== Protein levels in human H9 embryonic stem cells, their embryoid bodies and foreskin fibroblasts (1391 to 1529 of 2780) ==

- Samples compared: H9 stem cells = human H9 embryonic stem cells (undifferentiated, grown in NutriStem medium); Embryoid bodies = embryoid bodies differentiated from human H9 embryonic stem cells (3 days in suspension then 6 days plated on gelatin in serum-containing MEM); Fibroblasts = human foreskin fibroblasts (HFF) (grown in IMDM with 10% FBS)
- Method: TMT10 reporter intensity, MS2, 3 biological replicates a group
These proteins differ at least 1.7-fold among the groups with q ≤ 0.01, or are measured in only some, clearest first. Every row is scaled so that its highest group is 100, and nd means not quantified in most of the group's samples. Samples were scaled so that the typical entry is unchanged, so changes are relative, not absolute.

- Fatty acid-binding protein, heart (FABP3) | H9 stem cells = 90, Embryoid bodies = 100, Fibroblasts = 46
- Probable ATP-dependent RNA helicase DHX40 (DHX40) | H9 stem cells = 68, Embryoid bodies = 100, Fibroblasts = 48
- Mitochondrial peptide methionine sulfoxide reductase (MSRA) | H9 stem cells = 49, Embryoid bodies = 50, Fibroblasts = 100
- Bromodomain-containing protein 7 (BRD7) | H9 stem cells = 82, Embryoid bodies = 100, Fibroblasts = 48
- Unconventional myosin-Id (MYO1D) | H9 stem cells = 52, Embryoid bodies = 49, Fibroblasts = 100
- Intersectin-2 (ITSN2) | H9 stem cells = 48, Embryoid bodies = 48, Fibroblasts = 100
- Beta-1,3-N-acetylglucosaminyltransferase lunatic fringe (LFNG) | H9 stem cells = 43, Embryoid bodies = 100, Fibroblasts = 62
- Neuroligin-2 (NLGN2) | H9 stem cells = 51, Embryoid bodies = 100, Fibroblasts = 44
- Dehydrogenase/reductase SDR family member 7 (DHRS7) | H9 stem cells = 49, Embryoid bodies = 52, Fibroblasts = 100
- Ankycorbin (RAI14) | H9 stem cells = 48, Embryoid bodies = 60, Fibroblasts = 100
- Proteasome subunit beta type-8 (PSMB8) | H9 stem cells = 39, Embryoid bodies = 36, Fibroblasts = 100
- Glutathione peroxidase 7 (GPX7) | H9 stem cells = 49, Embryoid bodies = 80, Fibroblasts = 100
- N-terminal EF-hand calcium-binding protein 2 (NECAB2) | H9 stem cells = 37, Embryoid bodies = 100, Fibroblasts = 37
- Protein-L-histidine N-pros-methyltransferase (METTL9) | H9 stem cells = 56, Embryoid bodies = 47, Fibroblasts = 100
- Peroxiredoxin-2 (PRDX2) | H9 stem cells = 67, Embryoid bodies = 100, Fibroblasts = 48
- Serine protease FAM111B (FAM111B) | H9 stem cells = 100, Embryoid bodies = 53, Fibroblasts = 49
- Volume-regulated anion channel subunit LRRC8C (LRRC8C) | H9 stem cells = 43, Embryoid bodies = 45, Fibroblasts = 100
- Ras-related protein Rap-1A (RAP1A) | H9 stem cells = 45, Embryoid bodies = 49, Fibroblasts = 100
- Calcium-binding protein 39-like (CAB39L) | H9 stem cells = 36, Embryoid bodies = 61, Fibroblasts = 100
- SWI/SNF-related matrix-associated actin-dependent regulator of chromatin subfamily E member 1 (SMARCE1) | H9 stem cells = 88, Embryoid bodies = 100, Fibroblasts = 49
- Epidermal growth factor receptor kinase substrate 8-like protein 2 (EPS8L2) | H9 stem cells = 48, Embryoid bodies = 63, Fibroblasts = 100
- SWI/SNF-related matrix-associated actin-dependent regulator of chromatin subfamily A member 5 (SMARCA5) | H9 stem cells = 100, Embryoid bodies = 85, Fibroblasts = 49
- ADP-ribosylation factor-like protein 8B (ARL8B) | H9 stem cells = 42, Embryoid bodies = 54, Fibroblasts = 100
- Protein kintoun (DNAAF2) | H9 stem cells = 100, Embryoid bodies = 80, Fibroblasts = 48
- Ankyrin repeat and SOCS box protein 1 (ASB1) | H9 stem cells = 54, Embryoid bodies = 42, Fibroblasts = 100
- Selenide, water dikinase 1 (SEPHS1) | H9 stem cells = 100, Embryoid bodies = 74, Fibroblasts = 47
- Hemicentin-1 (HMCN1) | H9 stem cells = 41, Embryoid bodies = 100, Fibroblasts = 81
- Antigen peptide transporter 2 (TAP2) | H9 stem cells = 50, Embryoid bodies = 43, Fibroblasts = 100
- Synaptojanin-2 (SYNJ2) | H9 stem cells = 51, Embryoid bodies = 49, Fibroblasts = 100
- Leiomodin-1 (LMOD1) | H9 stem cells = 49, Embryoid bodies = 96, Fibroblasts = 100
- Integrin alpha-1 (ITGA1) | H9 stem cells = 49, Embryoid bodies = 100, Fibroblasts = 77
- Hydroxyacylglutathione hydrolase, mitochondrial (HAGH) | H9 stem cells = 48, Embryoid bodies = 71, Fibroblasts = 100
- Leukocyte elastase inhibitor (SERPINB1) | H9 stem cells = 49, Embryoid bodies = 52, Fibroblasts = 100
- C-type lectin domain family 19 member A (CLEC19A) | H9 stem cells = 41, Embryoid bodies = 100, Fibroblasts = 50
- BTB/POZ domain-containing protein KCTD18 (KCTD18) | H9 stem cells = 39, Embryoid bodies = 52, Fibroblasts = 100
- DDB1- and CUL4-associated factor 6 (DCAF6) | H9 stem cells = 44, Embryoid bodies = 50, Fibroblasts = 100
- G-protein coupled receptor family C group 5 member C (GPRC5C) | H9 stem cells = 61, Embryoid bodies = 100, Fibroblasts = 40
- Plexin domain-containing protein 2 (PLXDC2) | H9 stem cells = 74, Embryoid bodies = 100, Fibroblasts = 44
- Transcription intermediary factor 1-beta (TRIM28) | H9 stem cells = 100, Embryoid bodies = 85, Fibroblasts = 49
- FACT complex subunit SSRP1 (SSRP1) | H9 stem cells = 100, Embryoid bodies = 96, Fibroblasts = 49
- Hydroxymethylglutaryl-CoA lyase, mitochondrial (HMGCL) | H9 stem cells = 41, Embryoid bodies = 64, Fibroblasts = 100
- Sodium- and chloride-dependent taurine transporter (SLC6A6) | H9 stem cells = 100, Embryoid bodies = 42, Fibroblasts = 46
- Calcium-binding and coiled-coil domain-containing protein 2 (CALCOCO2) | H9 stem cells = 50, Embryoid bodies = 50, Fibroblasts = 100
- SWI/SNF-related matrix-associated actin-dependent regulator of chromatin subfamily A member 2 (SMARCA2) | H9 stem cells = 49, Embryoid bodies = 53, Fibroblasts = 100
- Deoxycytidine kinase (DCK) | H9 stem cells = 47, Embryoid bodies = 62, Fibroblasts = 100
- Histone H1.1 (H1-1) | H9 stem cells = 100, Embryoid bodies = 78, Fibroblasts = 48
- Zinc finger protein 219 (ZNF219) | H9 stem cells = 77, Embryoid bodies = 100, Fibroblasts = 48
- MOB kinase activator 3A (MOB3A) | H9 stem cells = 48, Embryoid bodies = 70, Fibroblasts = 100
- Sorting nexin-3 (SNX3) | H9 stem cells = 49, Embryoid bodies = 51, Fibroblasts = 100
- F-box only protein 5 (FBXO5) | H9 stem cells = 100, Embryoid bodies = 60, Fibroblasts = 46
- Monocarboxylate transporter 1 (SLC16A1) | H9 stem cells = 100, Embryoid bodies = 72, Fibroblasts = 46
- Macrophage-capping protein (CAPG) | H9 stem cells = 52, Embryoid bodies = 50, Fibroblasts = 100
- Fidgetin (FIGN) | H9 stem cells = 46, Embryoid bodies = 100, Fibroblasts = 55
- CGG triplet repeat-binding protein 1 (CGGBP1) | H9 stem cells = 61, Embryoid bodies = 100, Fibroblasts = 48
- Consortin (CNST) | H9 stem cells = 44, Embryoid bodies = 44, Fibroblasts = 100
- Rho GTPase-activating protein 10 (ARHGAP10) | H9 stem cells = 47, Embryoid bodies = 71, Fibroblasts = 100
- DNA mismatch repair protein Msh6 (MSH6) | H9 stem cells = 100, Embryoid bodies = 84, Fibroblasts = 49
- Heat shock 70 kDa protein 12A (HSPA12A) | H9 stem cells = 44, Embryoid bodies = 64, Fibroblasts = 100
- E3 ISG15--protein ligase HERC5 (HERC5) | H9 stem cells = 100, Embryoid bodies = 55, Fibroblasts = 43
- EF-hand calcium-binding domain-containing protein 14 (EFCAB14) | H9 stem cells = 44, Embryoid bodies = 48, Fibroblasts = 100
- Leucine-rich repeat-containing protein 17 (LRRC17) | H9 stem cells = 42, Embryoid bodies = 100, Fibroblasts = 56
- RNA-binding motif, single-stranded-interacting protein 1 (RBMS1) | H9 stem cells = 49, Embryoid bodies = 69, Fibroblasts = 100
- Epsilon-sarcoglycan (SGCE) | H9 stem cells = 43, Embryoid bodies = 39, Fibroblasts = 100
- Zinc finger protein 93 (ZNF93) | H9 stem cells = 100, Embryoid bodies = 60, Fibroblasts = 49
- Anaphase-promoting complex subunit CDC26 (CDC26) | H9 stem cells = 100, Embryoid bodies = 73, Fibroblasts = 41
- DnaJ homolog subfamily C member 15 (DNAJC15) | H9 stem cells = 97, Embryoid bodies = 46, Fibroblasts = 100
- Membrane-bound glycerophospholipid O-acyltransferase 2 (MBOAT2) | H9 stem cells = 44, Embryoid bodies = 58, Fibroblasts = 100
- Heat shock-related 70 kDa protein 2 (HSPA2) | H9 stem cells = 63, Embryoid bodies = 49, Fibroblasts = 100
- Ubiquitin-conjugating enzyme E2 J1 (UBE2J1) | H9 stem cells = 49, Embryoid bodies = 52, Fibroblasts = 100
- SWI/SNF-related matrix-associated actin-dependent regulator of chromatin subfamily D member 1 (SMARCD1) | H9 stem cells = 92, Embryoid bodies = 100, Fibroblasts = 49
- Transducin beta-like protein 2 (TBL2) | H9 stem cells = 50, Embryoid bodies = 56, Fibroblasts = 100
- Signal recognition particle receptor subunit beta (SRPRB) | H9 stem cells = 50, Embryoid bodies = 50, Fibroblasts = 100
- Deubiquitinase DESI2 (DESI2) | H9 stem cells = 100, Embryoid bodies = 57, Fibroblasts = 43
- Transmembrane protein 214 (TMEM214) | H9 stem cells = 60, Embryoid bodies = 49, Fibroblasts = 100
- Spindlin-3 (SPIN3) | H9 stem cells = 55, Embryoid bodies = 100, Fibroblasts = 27
- Spindle and kinetochore-associated protein 2 (SKA2) | H9 stem cells = 100, Embryoid bodies = 65, Fibroblasts = 43
- Kinesin-1 heavy chain (KIF5B) | H9 stem cells = 49, Embryoid bodies = 60, Fibroblasts = 100
- Immunoglobulin superfamily member 1 (IGSF1) | H9 stem cells = 100, Embryoid bodies = 64, Fibroblasts = 49
- Triple functional domain protein (TRIO) | H9 stem cells = 49, Embryoid bodies = 60, Fibroblasts = 100
- DNA replication licensing factor MCM2 (MCM2) | H9 stem cells = 100, Embryoid bodies = 89, Fibroblasts = 50
- Protein phosphatase 1 regulatory subunit 7 (PPP1R7) | H9 stem cells = 49, Embryoid bodies = 60, Fibroblasts = 100
- Serine/threonine-protein kinase 17B (STK17B) | H9 stem cells = 45, Embryoid bodies = 39, Fibroblasts = 100
- Copper-transporting ATPase 1 (ATP7A) | H9 stem cells = 43, Embryoid bodies = 70, Fibroblasts = 100
- Ubiquitin carboxyl-terminal hydrolase 16 (USP16) | H9 stem cells = 50, Embryoid bodies = 53, Fibroblasts = 100
- RPA-interacting protein (RPAIN) | H9 stem cells = 81, Embryoid bodies = 100, Fibroblasts = 46
- Phosphatidylinositide phosphatase SAC2 (INPP5F) | H9 stem cells = 53, Embryoid bodies = 100, Fibroblasts = 50
- BPTF-associated chromatin complex component 1 (BACC1) | H9 stem cells = 72, Embryoid bodies = 100, Fibroblasts = 47
- Rho guanine nucleotide exchange factor 9 (ARHGEF9) | H9 stem cells = 100, Embryoid bodies = 62, Fibroblasts = 37
- Rho GTPase-activating protein 23 (ARHGAP23) | H9 stem cells = 44, Embryoid bodies = 54, Fibroblasts = 100
- Telomeric repeat-binding factor 1 (TERF1) | H9 stem cells = 100, Embryoid bodies = 58, Fibroblasts = 47
- FAST kinase domain-containing protein 4 (TBRG4) | H9 stem cells = 100, Embryoid bodies = 51, Fibroblasts = 51
- F-box only protein 4 (FBXO4) | H9 stem cells = 45, Embryoid bodies = 66, Fibroblasts = 100
- D-glucuronyl C5-epimerase (GLCE) | H9 stem cells = 41, Embryoid bodies = 48, Fibroblasts = 100
- Bromodomain-containing protein 3 (BRD3) | H9 stem cells = 84, Embryoid bodies = 100, Fibroblasts = 49
- Probable ATP-dependent RNA helicase DDX52 (DDX52) | H9 stem cells = 100, Embryoid bodies = 71, Fibroblasts = 49
- Zinc fingers and homeoboxes protein 3 (ZHX3) | H9 stem cells = 42, Embryoid bodies = 49, Fibroblasts = 100
- Myc-associated zinc finger protein (MAZ) | H9 stem cells = 100, Embryoid bodies = 70, Fibroblasts = 45
- Activating transcription factor 7-interacting protein 1 (ATF7IP) | H9 stem cells = 100, Embryoid bodies = 76, Fibroblasts = 49
- Polypeptide N-acetylgalactosaminyltransferase 2 (GALNT2) | H9 stem cells = 53, Embryoid bodies = 50, Fibroblasts = 100
- Zinc finger MYM-type protein 2 (ZMYM2) | H9 stem cells = 100, Embryoid bodies = 99, Fibroblasts = 51
- Zinc finger protein 696 (ZNF696) | H9 stem cells = 100, Embryoid bodies = 92, Fibroblasts = 46
- Semaphorin-5A (SEMA5A) | H9 stem cells = 44, Embryoid bodies = 59, Fibroblasts = 100
- RNA-binding motif, single-stranded-interacting protein 3 (RBMS3) | H9 stem cells = 35, Embryoid bodies = 39, Fibroblasts = 100
- Transient receptor potential cation channel subfamily M member 4 (TRPM4) | H9 stem cells = 55, Embryoid bodies = 43, Fibroblasts = 100
- La-related protein 7 (LARP7) | H9 stem cells = 49, Embryoid bodies = 100, Fibroblasts = 69
- Protein transport protein Sec61 subunit alpha isoform 1 (SEC61A1) | H9 stem cells = 58, Embryoid bodies = 49, Fibroblasts = 100
- Perilipin-2 (PLIN2) | H9 stem cells = 48, Embryoid bodies = 100, Fibroblasts = 79
- Nidogen-1 (NID1) | H9 stem cells = 47, Embryoid bodies = 100, Fibroblasts = 71
- Myelin protein zero-like protein 1 (MPZL1) | H9 stem cells = 51, Embryoid bodies = 51, Fibroblasts = 100
- EVI5-like protein (EVI5L) | H9 stem cells = 47, Embryoid bodies = 54, Fibroblasts = 100
- Splicing factor U2AF 35 kDa subunit (U2AF1) | H9 stem cells = 100, Embryoid bodies = 93, Fibroblasts = 50
- Formylglycine-generating enzyme (SUMF1) | H9 stem cells = 45, Embryoid bodies = 52, Fibroblasts = 100
- Sister chromatid cohesion protein DCC1 (DSCC1) | H9 stem cells = 100, Embryoid bodies = 81, Fibroblasts = 50
- Nucleolin (NCL) | H9 stem cells = 100, Embryoid bodies = 89, Fibroblasts = 50
- C3 and PZP-like alpha-2-macroglobulin domain-containing protein 8 (CPAMD8) | H9 stem cells = 41, Embryoid bodies = 100, Fibroblasts = 64
- Protein TANC2 (TANC2) | H9 stem cells = 43, Embryoid bodies = 46, Fibroblasts = 100
- Paralemmin-3 (PALM3) | H9 stem cells = 100, Embryoid bodies = 64, Fibroblasts = 42
- Fibrinogen silencer-binding protein (FSBP) | H9 stem cells = 67, Embryoid bodies = 100, Fibroblasts = 41
- Zinc finger protein ZIC 2 (ZIC2) | H9 stem cells = 100, Embryoid bodies = 77, Fibroblasts = 39
- Epimerase family protein SDR39U1 (SDR39U1) | H9 stem cells = 84, Embryoid bodies = 100, Fibroblasts = 47
- Katanin p60 ATPase-containing subunit A-like 1 (KATNAL1) | H9 stem cells = 49, Embryoid bodies = 61, Fibroblasts = 100
- Ras-related protein Rab-25 (RAB25) | H9 stem cells = 100, Embryoid bodies = 91, Fibroblasts = 50
- EMILIN-3 (EMILIN3) | H9 stem cells = 62, Embryoid bodies = 100, Fibroblasts = 49
- COX assembly mitochondrial protein 2 homolog (CMC2) | H9 stem cells = 93, Embryoid bodies = 100, Fibroblasts = 38
- Nuclear receptor subfamily 6 group A member 1 (NR6A1) | H9 stem cells = 74, Embryoid bodies = 100, Fibroblasts = 48
- Coiled-coil domain-containing protein 125 (CCDC125) | H9 stem cells = 88, Embryoid bodies = 100, Fibroblasts = 41
- Ganglioside-induced differentiation-associated protein 1 (GDAP1) | H9 stem cells = 100, Embryoid bodies = 80, Fibroblasts = 49
- GDH/6PGL endoplasmic bifunctional protein (H6PD) | H9 stem cells = 50, Embryoid bodies = 80, Fibroblasts = 100
- Translocon-associated protein subunit alpha (SSR1) | H9 stem cells = 51, Embryoid bodies = 51, Fibroblasts = 100
- Methylmalonate-semialdehyde/malonate-semialdehyde dehydrogenase [acylating], mitochondrial (ALDH6A1) | H9 stem cells = 57, Embryoid bodies = 100, Fibroblasts = 50
- Golgi-resident adenosine 3',5'-bisphosphate 3'-phosphatase (BPNT2) | H9 stem cells = 49, Embryoid bodies = 52, Fibroblasts = 100
- Endoplasmic reticulum lectin 1 (ERLEC1) | H9 stem cells = 50, Embryoid bodies = 58, Fibroblasts = 100
- Single-stranded DNA-binding protein 3 (SSBP3) | H9 stem cells = 98, Embryoid bodies = 100, Fibroblasts = 48
- Estradiol 17-beta-dehydrogenase 11 (HSD17B11) | H9 stem cells = 49, Embryoid bodies = 64, Fibroblasts = 100
- Phosphatidylinositol 4,5-bisphosphate 3-kinase catalytic subunit alpha isoform (PIK3CA) | H9 stem cells = 43, Embryoid bodies = 56, Fibroblasts = 100
- Reticulon (RTN4) | H9 stem cells = 48, Embryoid bodies = 48, Fibroblasts = 100
- ARL14 effector protein (ARL14EP) | H9 stem cells = 100, Embryoid bodies = 89, Fibroblasts = 50
- Nicotinate-nucleotide pyrophosphorylase [carboxylating] (QPRT) | H9 stem cells = 64, Embryoid bodies = 100, Fibroblasts = 50
- Ester hydrolase C11orf54 (C11orf54) | H9 stem cells = 45, Embryoid bodies = 100, Fibroblasts = 56